**Mouse corpus callosum proteome across a lysolecithin-induced demyelinating lesion time course**

Lysolecithin, a detergent-like lipid, was injected once into the mouse corpus callosum to create a focal demyelinating lesion. Lesion tissue was dissected at 3, 7 and 14 days after injection and compared with corpus callosum from uninjected mice. In this model, microglia and macrophages move in to clear myelin debris, and oligodendrocyte precursors then remyelinate the axons as the inflammation resolves.

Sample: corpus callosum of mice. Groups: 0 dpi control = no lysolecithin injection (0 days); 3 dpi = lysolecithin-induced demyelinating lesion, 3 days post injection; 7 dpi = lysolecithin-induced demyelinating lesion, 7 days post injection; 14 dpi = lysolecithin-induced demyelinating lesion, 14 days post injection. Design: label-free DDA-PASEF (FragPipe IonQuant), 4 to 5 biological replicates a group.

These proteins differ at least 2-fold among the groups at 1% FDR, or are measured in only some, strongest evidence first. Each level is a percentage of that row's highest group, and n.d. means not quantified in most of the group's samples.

| symbol | protein id | protein name | 0 dpi control | 3 dpi | 7 dpi | 14 dpi |
| --- | --- | --- | --- | --- | --- | --- |
| Gfap | P03995 | Glial fibrillary acidic protein | 8 | 37 | 97 | 100 |
| Vim | P20152 | Vimentin | 5 | 46 | 100 | 68 |
| Grn | P28798 | Progranulin | 9 | 39 | 100 | 63 |
| Itgb2 | P11835 | Integrin beta-2 | 12 | 34 | 96 | 100 |
| Itgam | P05555 | Integrin alpha-M | 12 | 39 | 99 | 100 |
| Anxa3 | O35639 | Annexin A3 | 16 | 42 | 81 | 100 |
| Lcp1 | Q61233 | Plastin-2 | 15 | 53 | 100 | 96 |
| Ctsd | P18242 | Cathepsin D | 21 | 43 | 100 | 88 |
| Stat1 | P42225 | Signal transducer and activator of transcription 1 | 17 | 34 | 62 | 100 |
| Ctsz | Q9WUU7 | Cathepsin Z | 13 | 51 | 100 | 84 |
| Fabp7 | P51880 | Fatty acid-binding protein, brain | 17 | 50 | 92 | 100 |
| Hexb | P20060 | Beta-hexosaminidase subunit beta | 18 | 44 | 100 | 83 |
| Anxa2 | P07356 | Annexin A2 | 18 | 80 | 92 | 100 |
| Arhgdib | Q61599 | Rho GDP-dissociation inhibitor 2 | 22 | 62 | 99 | 100 |
| Anxa4 | P97429 | Annexin A4 | 25 | 47 | 85 | 100 |
| Arpc1b | Q9WV32 | Actin-related protein 2/3 complex subunit 1B | 24 | 50 | 91 | 100 |
| Hexa | P29416 | Beta-hexosaminidase subunit alpha | 26 | 45 | 100 | 100 |
| Alb | P07724 | Albumin | 6 | 100 | 38 | 20 |
| Clic1 | Q9Z1Q5 | Chloride intracellular channel protein 1 | 21 | 72 | 97 | 100 |
| Bin2 | D3Z6Q9 | Bridging integrator 2 | 16 | 59 | 96 | 100 |
| C1qc | Q02105 | Complement C1q subcomponent subunit C | 19 | 31 | 67 | 100 |
| Rgs10 | Q9CQE5 | Regulator of G-protein signaling 10 | 27 | 40 | 64 | 100 |
| Serpina1b | P22599 | Alpha-1-antitrypsin 1-2 | 5 | 100 | 28 | 15 |
| Serpina1c | Q00896 | Alpha-1-antitrypsin 1-3 | 8 | 100 | 33 | 16 |
| Npl | Q9DCJ9 | N-acetylneuraminate lyase | 13 | 61 | 100 | 79 |
| Ctsb | P10605 | Cathepsin B | 27 | 58 | 100 | 74 |
| Psme2 | P97372 | Proteasome activator complex subunit 2 | 27 | 50 | 78 | 100 |
| Psme1 | P97371 | Proteasome activator complex subunit 1 | 28 | 45 | 75 | 100 |
| C1qb | P14106 | Complement C1q subcomponent subunit B | 19 | 34 | 71 | 100 |
| Lgals1 | P16045 | Galectin-1 | 18 | 74 | 100 | 71 |
| Samhd1 | Q60710 | Deoxynucleoside triphosphate triphosphohydrolase SAMHD1 | 26 | 46 | 58 | 100 |
| Ahsg | P29699 | Alpha-2-HS-glycoprotein | 7 | 100 | 24 | 12 |
| Ifit3 | Q64345 | Interferon-induced protein with tetratricopeptide repeats 3 | n.d. | 15 | 37 | 100 |
| Pld1 | Q9Z280 | Phospholipase D1 | 19 | n.d. | 100 | 85 |
| C1qa | P98086 | Complement C1q subcomponent subunit A | 24 | 34 | 71 | 100 |
| Iqgap1 | Q9JKF1 | Ras GTPase-activating-like protein IQGAP1 | 25 | 68 | 100 | 86 |
| Cotl1 | Q9CQI6 | Coactosin-like protein | 35 | 50 | 81 | 100 |
| Fermt3 | Q8K1B8 | Fermitin family homolog 3 | 22 | 58 | 89 | 100 |
| Msn | P26041 | Moesin | 32 | 66 | 94 | 100 |
| H2-D1 | P01899 | H-2 class I histocompatibility antigen, D-B alpha chain | n.d. | 23 | 49 | 100 |
| Flna | Q8BTM8 | Filamin-A | 23 | 100 | 95 | 100 |
| Dhrs1 | Q99L04 | Dehydrogenase/reductase SDR family member 1 | 27 | 76 | 92 | 100 |
| Serpina3k | P07759 | Serine protease inhibitor A3K | 9 | 100 | 34 | 16 |
| Ctsa | P16675 | Lysosomal protective protein | 31 | 70 | 100 | 84 |
| Git2 | Q9JLQ2 | ARF GTPase-activating protein GIT2 | 28 | 55 | 82 | 100 |
| Man2b1 | O09159 | Lysosomal alpha-mannosidase | 37 | 58 | 100 | 83 |
| Tagln2 | Q9WVA4 | Transgelin-2 | 24 | 100 | 93 | 82 |
| Scamp2 | Q9ERN0 | Secretory carrier-associated membrane protein 2 | 30 | 49 | 100 | 90 |
| Lamp2 | P17047 | Lysosome-associated membrane glycoprotein 2 | 37 | 71 | 100 | 86 |
| Glb1 | P23780 | Beta-galactosidase | 38 | 71 | 100 | 99 |
| Lgmn | O89017 | Legumain | 24 | 75 | 100 | 76 |
| Apoe | P08226 | Apolipoprotein E | 33 | 54 | 100 | 85 |
| Serpina1e | Q00898 | Alpha-1-antitrypsin 1-5 | 8 | 100 | 27 | 22 |
| Tf | Q921I1 | Serotransferrin | 17 | 100 | 34 | 23 |
| Kctd12 | Q6WVG3 | BTB/POZ domain-containing protein KCTD12 | 32 | 45 | 81 | 100 |
| Plg | P20918 | Plasminogen | n.d. | 100 | 17 | 9 |
| H2-K1 | P01901 | H-2 class I histocompatibility antigen, K-B alpha chain | n.d. | 24 | 52 | 100 |
| Cd180 | Q62192 | CD180 antigen | n.d. | 33 | 94 | 100 |
| Itga6 | Q61739 | Integrin alpha-6 | 31 | 60 | 92 | 100 |
| Gbp2 | Q9Z0E6 | Guanylate-binding protein 2 | n.d. | 27 | 47 | 100 |
| Sgpl1 | Q8R0X7 | Sphingosine-1-phosphate lyase 1 | 31 | 74 | 94 | 100 |
| Lamp1 | P11438 | Lysosome-associated membrane glycoprotein 1 | 39 | 57 | 100 | 81 |
| Hnrnpc | Q9Z204 | Heterogeneous nuclear ribonucleoproteins C1/C2 | 31 | 62 | 100 | 71 |
| Ppp1r9b | Q6R891 | Neurabin-2 | 34 | 52 | 100 | 62 |
| Lpcat2 | Q8BYI6 | Lysophosphatidylcholine acyltransferase 2 | n.d. | 30 | 83 | 100 |
| Tagln | P37804 | Transgelin | 12 | 100 | 42 | 33 |
| Rplp0 | P14869 | Large ribosomal subunit protein uL10 | 29 | 69 | 100 | 75 |
| Asph | Q8BSY0 | Aspartyl/asparaginyl beta-hydroxylase | 31 | 49 | 84 | 100 |
| Cnn3 | Q9DAW9 | Calponin-3 | 27 | 76 | 58 | 100 |
| Tpp1 | O89023 | Tripeptidyl-peptidase 1 | 45 | 59 | 91 | 100 |
| Ptbp1 | P17225 | Polypyrimidine tract-binding protein 1 | 36 | 64 | 82 | 100 |
| Rps8 | P62242 | Small ribosomal subunit protein eS8 | 20 | 53 | 100 | 48 |
| Rplp1 | P47955 | Large ribosomal subunit protein P1 | 35 | 60 | 100 | 71 |
| H1-3 | P43277 | Histone H1.3 | 31 | 52 | 100 | 54 |
| Ifi204 | P0DOV2 | Interferon-activable protein 204 | n.d. | 26 | 68 | 100 |
| Arsb | P50429 | Arylsulfatase B | 47 | 69 | 100 | 94 |
| Nes | Q6P5H2 | Nestin | n.d. | 100 | 68 | 26 |
| Tapbp | Q9R233 | Tapasin | n.d. | 26 | 51 | 100 |
| Acox3 | Q9EPL9 | Peroxisomal acyl-coenzyme A oxidase 3 | 45 | 53 | 100 | 93 |
| Srsf1 | Q6PDM2 | Serine/arginine-rich splicing factor 1 | 24 | 67 | 100 | 73 |
| Prdx6 | O08709 | Peroxiredoxin-6 | 41 | 47 | 70 | 100 |
| Tln1 | P26039 | Talin-1 | 39 | 78 | 100 | 93 |
| Ostf1 | Q62422 | Osteoclast-stimulating factor 1 | 42 | 69 | 100 | 100 |
| Rpl12 | P35979 | Large ribosomal subunit protein uL11 | 34 | 74 | 100 | 68 |
| Uap1l1 | Q3TW96 | UDP-N-acetylhexosamine pyrophosphorylase-like protein 1 | 41 | 67 | 92 | 100 |
| Pnp | P23492 | Purine nucleoside phosphorylase | 41 | 68 | 94 | 100 |
| Mapk14 | P47811 | Mitogen-activated protein kinase 14 | 40 | 73 | 100 | 90 |
| Ehd4 | Q9EQP2 | EH domain-containing protein 4 | 43 | 60 | 82 | 100 |
| Rigi | Q6Q899 | Antiviral innate immune response receptor RIG-I | n.d. | 27 | 47 | 100 |
| Ptprc | P06800 | Receptor-type tyrosine-protein phosphatase C | n.d. | 33 | 77 | 100 |
| Lgals3bp | Q07797 | Galectin-3-binding protein | n.d. | 28 | 65 | 100 |
| Myh9 | Q8VDD5 | Myosin-9 | 35 | 100 | 84 | 78 |
| Sqor | Q9R112 | Sulfide:quinone oxidoreductase, mitochondrial | 42 | 58 | 83 | 100 |
| Gbp5 | Q8CFB4 | Guanylate-binding protein 5 | n.d. | 24 | 31 | 100 |
| Gusb | P12265 | Beta-glucuronidase | 31 | 60 | 100 | 58 |
| Hmgb2 | P30681 | High mobility group protein B2 | 40 | 95 | 96 | 100 |
| Irgm1 | Q60766 | Immunity-related GTPase family M protein 1 | 39 | 48 | 72 | 100 |
| Rplp2 | P99027 | Large ribosomal subunit protein P2 | 33 | 75 | 100 | 86 |
| Htra1 | Q9R118 | Serine protease HTRA1 | 35 | 56 | 100 | 93 |
| Pygl | Q9ET01 | Glycogen phosphorylase, liver form | 48 | 60 | 87 | 100 |
| Scarb2 | O35114 | Lysosome membrane protein 2 | 49 | 69 | 100 | 86 |
| Slc14a1 | Q8VHL0 | Urea transporter 1 | 26 | 69 | 76 | 100 |
| Gpc1 | Q9QZF2 | Glypican-1 | 45 | 95 | 100 | 91 |
| Plxnb2 | B2RXS4 | Plexin-B2 | 44 | 60 | 87 | 100 |
| Hcls1 | P49710 | Hematopoietic lineage cell-specific protein | n.d. | 43 | 75 | 100 |
| Rcn2 | Q8BP92 | Reticulocalbin-2 | 44 | 74 | 100 | 98 |
| Dock8 | Q8C147 | Dedicator of cytokinesis protein 8 | 100 | n.d. | 22 | n.d. |
| Farp1 | F8VPU2 | FERM, ARHGEF and pleckstrin domain-containing protein 1 | 46 | 69 | 91 | 100 |
| Cryzl2 | Q3UNZ8 | Quinone oxidoreductase-like protein 2 | 43 | 36 | 61 | 100 |
| Stxbp2 | Q64324 | Syntaxin-binding protein 2 | 42 | 61 | 100 | 100 |
| Itgb1 | P09055 | Integrin beta-1 | 45 | 75 | 97 | 100 |
| Daglb | Q91WC9 | Diacylglycerol lipase-beta | 44 | 65 | 100 | 95 |
| Acox1 | Q9R0H0 | Peroxisomal acyl-coenzyme A oxidase 1 | 48 | 69 | 100 | 74 |
| Vcam1 | P29533 | Vascular cell adhesion protein 1 | 41 | 65 | 82 | 100 |
| Rrbp1 | Q99PL5 | Ribosome-binding protein 1 | 39 | 75 | 97 | 100 |
| Psmb8 | P28063 | Proteasome subunit beta type-8 | n.d. | 42 | 73 | 100 |
| Rps27l | Q6ZWY3 | Small ribosomal subunit protein eS27-like | 39 | 68 | 88 | 100 |
| Pdia4 | P08003 | Protein disulfide-isomerase A4 | 43 | 76 | 87 | 100 |
| Gbp3 | Q61107 | Guanylate-binding protein 3 | n.d. | 33 | 54 | 100 |
| Stat3 | P42227 | Signal transducer and activator of transcription 3 | 47 | 93 | 87 | 100 |
| Anpep | P97449 | Aminopeptidase N | 45 | 45 | 100 | 93 |
| Wasf2 | Q8BH43 | Actin-binding protein WASF2 | 43 | 56 | 80 | 100 |
| Lag3 | Q61790 | Lymphocyte activation gene 3 protein | n.d. | n.d. | 35 | 100 |
| Tnfaip8l2 | Q9D8Y7 | Tumor necrosis factor alpha-induced protein 8-like protein 2 | n.d. | 44 | 88 | 100 |
| Capza1 | P47753 | F-actin-capping protein subunit alpha-1 | 50 | 71 | 100 | 93 |
| Gja1 | P23242 | Gap junction alpha-1 protein | 39 | 41 | 63 | 100 |
| Arrb2 | Q91YI4 | Beta-arrestin-2 | 44 | 71 | 100 | 92 |
| B2m | P01887 | Beta-2-microglobulin | n.d. | 50 | 74 | 100 |
| Aif1 | O70200 | Allograft inflammatory factor 1 | n.d. | 41 | 100 | 90 |
| Isg15 | Q64339 | Ubiquitin-like protein ISG15 | n.d. | 27 | 59 | 100 |
| Nckap1l | Q8K1X4 | Nck-associated protein 1-like | n.d. | 43 | 81 | 100 |
| Mt2 | P02798 | Metallothionein-2 | 39 | 100 | 54 | 100 |
| Chgb | P16014 | Secretogranin-1 | 42 | 100 | 94 | 66 |
| Lyn | P25911 | Tyrosine-protein kinase Lyn | n.d. | 41 | 95 | 100 |
| Rbp1 | Q00915 | Retinol-binding protein 1 | 43 | 59 | 79 | 100 |
| Abi3 | Q8BYZ1 | ABI gene family member 3 | n.d. | 39 | 75 | 100 |
| Itgb5 | O70309 | Integrin beta-5 | n.d. | 49 | 100 | 88 |
| Npm1 | Q61937 | Nucleophosmin | 42 | 92 | 100 | 95 |
| Psmb10 | O35955 | Proteasome subunit beta type-10 | n.d. | 36 | 55 | 100 |
| Serpinh1 | P19324 | Serpin H1 | 36 | 100 | 97 | 90 |
| Tor1aip1 | Q921T2 | Torsin-1A-interacting protein 1 | 47 | 60 | 83 | 100 |
| Dhx9 | O70133 | ATP-dependent RNA helicase A | 39 | 82 | 100 | 80 |
| Scg5 | P12961 | Neuroendocrine protein 7B2 | 49 | 100 | 100 | 75 |
| Sdf4 | Q61112 | 45 kDa calcium-binding protein | 50 | 69 | 100 | 91 |
| Lsp1 | P19973 | Lymphocyte-specific protein 1 | n.d. | 35 | 100 | 94 |
| Necap2 | Q9D1J1 | Adaptin ear-binding coat-associated protein 2 | 48 | 65 | 88 | 100 |
| Plek | Q9JHK5 | Pleckstrin | n.d. | 48 | 93 | 100 |
| Inpp5d | Q9ES52 | Phosphatidylinositol 3,4,5-trisphosphate 5-phosphatase 1 | n.d. | 43 | 91 | 100 |
| Ap3b1 | Q9Z1T1 | AP-3 complex subunit beta-1 | 48 | 66 | 90 | 100 |
| Mgst1 | Q91VS7 | Microsomal glutathione S-transferase 1 | 41 | 59 | 76 | 100 |
| Srxn1 | Q9D975 | Sulfiredoxin-1 | n.d. | 100 | 34 | n.d. |
| Lmnb1 | P14733 | Lamin-B1 | 48 | 60 | 100 | 76 |
| Tbc1d10b | Q8BHL3 | TBC1 domain family member 10B | n.d. | 47 | 100 | 45 |
| Mvp | Q9EQK5 | Major vault protein | 46 | 90 | 100 | 89 |
| Ivns1abp | Q920Q8 | Influenza virus NS1A-binding protein homolog | 48 | 100 | 71 | 94 |
| Fcgr2 | P08101 | Low affinity immunoglobulin gamma Fc region receptor II | n.d. | 45 | 79 | 100 |
| Ptpn6 | P29351 | Tyrosine-protein phosphatase non-receptor type 6 | n.d. | 43 | 73 | 100 |
| Hmox1 | P14901 | Heme oxygenase 1 | 31 | 100 | 57 | 42 |
| Serpinf1 | P97298 | Pigment epithelium-derived factor | n.d. | 100 | 54 | 34 |
| Ezr | P26040 | Ezrin | 46 | 72 | 83 | 100 |
| Ybx1 | P62960 | Y-box-binding protein 1 | 37 | 100 | 93 | 80 |
| Tpm4 | Q6IRU2 | Tropomyosin alpha-4 chain | 50 | 94 | 100 | 94 |
| Entpd2 | O55026 | Ectonucleoside triphosphate diphosphohydrolase 2 | 48 | 46 | 72 | 100 |
| P2ry12 | Q9CPV9 | P2Y purinoceptor 12 | 48 | 37 | 100 | 97 |
| Ugt1a7 | Q6ZQM8 | UDP-glucuronosyltransferase 1A7 | n.d. | 43 | 100 | 80 |
| Dock9 | Q8BIK4 | Dedicator of cytokinesis protein 9 | 41 | 70 | 100 | 50 |
| Pycard | Q9EPB4 | Apoptosis-associated speck-like protein containing a CARD | n.d. | 46 | 77 | 100 |
| Rps15a | P62245 | Small ribosomal subunit protein uS8 | 50 | 83 | 100 | 85 |
| Pgm5 | Q8BZF8 | Phosphoglucomutase-like protein 5 | n.d. | 34 | 52 | 100 |
| Ampd3 | O08739 | AMP deaminase 3 | 49 | 89 | 96 | 100 |
| Crot | Q9DC50 | Peroxisomal carnitine O-octanoyltransferase | 50 | 82 | 100 | 87 |
| Plxdc2 | Q9DC11 | Plexin domain-containing protein 2 | 50 | 62 | 100 | 85 |
| Aprt | P08030 | Adenine phosphoribosyltransferase | 49 | 88 | 100 | 89 |
| Crip1 | P63254 | Cysteine-rich protein 1 | 40 | 69 | 100 | 95 |
| Vamp8 | O70404 | Vesicle-associated membrane protein 8 | n.d. | 41 | 100 | n.d. |
| Dock2 | Q8C3J5 | Dedicator of cytokinesis protein 2 | n.d. | 47 | 90 | 100 |
| Nucb2 | P81117 | Nucleobindin-2 | 46 | 89 | 100 | 82 |
| Sdf2l1 | Q9ESP1 | Stromal cell-derived factor 2-like protein 1 | 47 | 95 | 100 | 93 |
| Tlr2 | Q9QUN7 | Toll-like receptor 2 | n.d. | 41 | 78 | 100 |
| Poldip3 | Q8BG81 | Polymerase delta-interacting protein 3 | n.d. | n.d. | 46 | 100 |
| Pdlim5 | Q8CI51 | PDZ and LIM domain protein 5 | 48 | 68 | 70 | 100 |
| Aqp4 | P55088 | Aquaporin-4 | 57 | 47 | 59 | 100 |
| Itpr2 | Q9Z329 | Inositol 1,4,5-trisphosphate-gated calcium channel ITPR2 | 61 | 50 | 82 | 100 |
| Unc93b1 | Q8VCW4 | Protein unc-93 homolog B1 | n.d. | 48 | 100 | 95 |
| Ifi211 | P0DOV1 | Interferon-activable protein 211 | n.d. | n.d. | 46 | 100 |
| Clu | Q06890 | Clusterin | 49 | 85 | 95 | 100 |
| Msi1 | Q61474 | RNA-binding protein Musashi homolog 1 | 48 | 88 | 76 | 100 |
| Mpeg1 | A1L314 | Macrophage-expressed gene 1 protein | n.d. | 39 | 100 | 78 |
| Rpl27 | P61358 | Large ribosomal subunit protein eL27 | n.d. | 52 | 100 | 45 |
| Cd68 | P31996 | Macrosialin | n.d. | 43 | 100 | 62 |
| Capg | P24452 | Macrophage-capping protein | n.d. | 47 | 93 | 100 |
| Hvcn1 | Q3U2S8 | Voltage-gated hydrogen channel 1 | n.d. | 48 | 76 | 100 |
| Sco2 | Q8VCL2 | Protein SCO2 homolog, mitochondrial | 49 | 38 | 99 | 100 |
| Rpl18 | P35980 | Large ribosomal subunit protein eL18 | n.d. | 44 | 100 | 44 |
| Rps9 | Q6ZWN5 | Small ribosomal subunit protein uS4 | 47 | 62 | 100 | 62 |
| Crybb1 | Q9WVJ5 | Beta-crystallin B1 | 40 | 63 | 100 | 82 |
| Ifit1 | Q64282 | Antiviral innate immune response effector IFIT1 | n.d. | n.d. | 40 | 100 |
| Rpl19 | P84099 | Large ribosomal subunit protein eL19 | 48 | 73 | 100 | 70 |
| Thrap3 | Q569Z6 | Thyroid hormone receptor-associated protein 3 | 49 | 73 | 87 | 100 |
| Csf1r | P09581 | Macrophage colony-stimulating factor 1 receptor | n.d. | 48 | 100 | 72 |
| Hm13 | Q9D8V0 | Signal peptide peptidase | 43 | 82 | 82 | 100 |
| Iigp1 | Q9QZ85 | Interferon-inducible GTPase 1 | n.d. | n.d. | 43 | 100 |
| Tap1 | P21958 | Antigen peptide transporter 1 | n.d. | n.d. | 48 | 100 |
| Apbb1ip | Q8R5A3 | Amyloid beta A4 precursor protein-binding family B member 1-interacting protein | n.d. | 49 | 79 | 100 |
| Ifit2 | Q64112 | Interferon-induced protein with tetratricopeptide repeats 2 | n.d. | n.d. | 47 | 100 |
| Phyhd1 | Q9DB26 | Phytanoyl-CoA dioxygenase domain-containing protein 1 | n.d. | 49 | 72 | 100 |
| Edc3 | Q8K2D3 | Enhancer of mRNA-decapping protein 3 | 46 | 100 | 100 | 84 |
| Lpp | Q8BFW7 | Lipoma-preferred partner homolog | 48 | 63 | 72 | 100 |
| Rpl10 | Q6ZWV3 | Large ribosomal subunit protein uL16 | 47 | 67 | 100 | 67 |
| Islr2 | Q5RKR3 | Immunoglobulin superfamily containing leucine-rich repeat protein 2 | 52 | 100 | 57 | 48 |
| Lgals3 | P16110 | Galectin-3 | n.d. | 49 | 100 | 49 |
| Vgf | Q0VGU4 | Neurosecretory protein VGF | 49 | 100 | 83 | 67 |
| Cx3cr1 | Q9Z0D9 | CX3C chemokine receptor 1 | n.d. | 49 | 100 | 100 |

Markers of reactive astrocytes (Gfap, vimentin) and of microglia and macrophages (Itgam, Itgb2, plastin-2, complement C1q) rise strongly after injection. Lysosomal enzymes such as cathepsins D, B and Z and the hexosaminidases reach their highest levels by 7 days, and interferon-induced proteins (Stat1, Gbp3, Ifi204, Ifi211) are highest at 14 days. Albumin and the alpha-1-antitrypsins peak at 3 days, which most likely reflects plasma leaking into the tissue after the injection rather than local synthesis.